# Mouse lung lipids across the course of Mycobacterium tuberculosis infection, negative-mode LC-MS

Whole lungs from uninfected female BALB/c mice were compared with lungs taken four and twelve weeks after aerosol infection with Mycobacterium tuberculosis H37Rv. Lipids were extracted with methanol and methyl-tert-butyl ether and analysed by reversed-phase liquid chromatography with high-resolution negative-mode mass spectrometry, which favours anionic lipids such as phosphatidylinositols and phosphatidylglycerols. Chronic infection fills the lung with macrophage-rich granulomatous lesions.

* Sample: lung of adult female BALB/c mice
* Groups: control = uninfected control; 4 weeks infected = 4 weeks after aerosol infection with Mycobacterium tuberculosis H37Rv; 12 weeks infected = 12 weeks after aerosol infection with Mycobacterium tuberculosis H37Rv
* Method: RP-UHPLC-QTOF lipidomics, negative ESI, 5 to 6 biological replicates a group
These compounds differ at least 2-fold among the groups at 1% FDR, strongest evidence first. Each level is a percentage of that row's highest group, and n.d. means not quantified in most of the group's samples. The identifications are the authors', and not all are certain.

| compound | control | 4 weeks infected | 12 weeks infected |
| --- | --- | --- | --- |
| PG 20:4_22:6 | 19 | 44 | 100 |
| BMP 20:4_22:6 | 19 | 44 | 100 |
| PI 18:1_20:4 | 24 | 72 | 100 |
| PI 20:4_18:1 | 24 | 72 | 100 |
| PI 22:5_16:0 | 24 | 72 | 100 |
| PI 16:0_22:5 | 24 | 72 | 100 |
| PC O-36:3 | 14 | 100 | 58 |
| PI 16:0_20:4 | 26 | 73 | 100 |
| HexCer 18:1;O2/16:0 | 23 | 100 | 93 |
| PI 36:3 | 31 | 100 | 94 |
| PI 16:0_22:6 | 33 | 82 | 100 |
| PC O-38:4 | 34 | 59 | 100 |
| LPI 18:0 | 28 | 68 | 100 |
| PC O-36:4 | 42 | 78 | 100 |
| PC 36:5 | 36 | 55 | 100 |
| Cer 18:0;O2/16:0 | 33 | 67 | 100 |
| PI 18:0_22:6 | 41 | 90 | 100 |
| PI 18:0_18:2 | 39 | 100 | 84 |
| BMP 18:1_22:6 | 40 | 63 | 100 |
| PG 18:1_22:6 | 40 | 63 | 100 |
| PG 22:6_22:6 | 35 | 79 | 100 |
| BMP 22:6_22:6 | 35 | 80 | 100 |
| HexCer 18:1;O2/24:1 | 28 | 61 | 100 |
| PC 38:6 | 31 | 71 | 100 |
| FA 12:2;O | 37 | 89 | 100 |
| DG 18:1_18:3 | 100 | 62 | 42 |
| PC O-34:2 | 33 | 100 | 66 |
| DG 18:2_18:2 | 100 | 62 | 43 |
| BMP 18:2_22:6 | 40 | 76 | 100 |
| PG 20:4_20:4 | 40 | 76 | 100 |
| PG 22:6_18:2 | 40 | 76 | 100 |
| PG 18:2_22:6 | 40 | 76 | 100 |
| DG 18:2_18:3 | 100 | 58 | 48 |
| PI 18:0_20:4 | 37 | 86 | 100 |
| PC O-30:0 | 31 | 74 | 100 |
| LPE 22:4 | 31 | 100 | 78 |
| LPC 20:5 | 61 | 100 | 35 |
| LPE 22:5 | 39 | 100 | 46 |
| LPE 22:6 | 43 | 100 | 55 |
| LPE 20:4 | 40 | 100 | 70 |
| LPC 20:3 | 78 | 100 | 47 |
| FA 13:0 | 37 | 100 | 89 |
| PC 42:1 | 100 | 65 | 39 |
| LPC 20:2 | 53 | 100 | 47 |
| DG 20:4_20:4 | 100 | 48 | 67 |

Phosphatidylinositols carrying arachidonate or docosahexaenoate, together with polyunsaturated BMP/PG species, rise progressively and peak at twelve weeks; a few diacylglycerols fall. BMP and PG are isomers, and pairs such as PG 20:4_22:6 and BMP 20:4_22:6 carry identical values, so each such pair is probably one peak whose class is uncertain. Some ether-linked PCs and HexCer 18:1;O2/16:0 peak at four weeks instead. Part of this pattern likely reflects immune-cell infiltration of the lesions.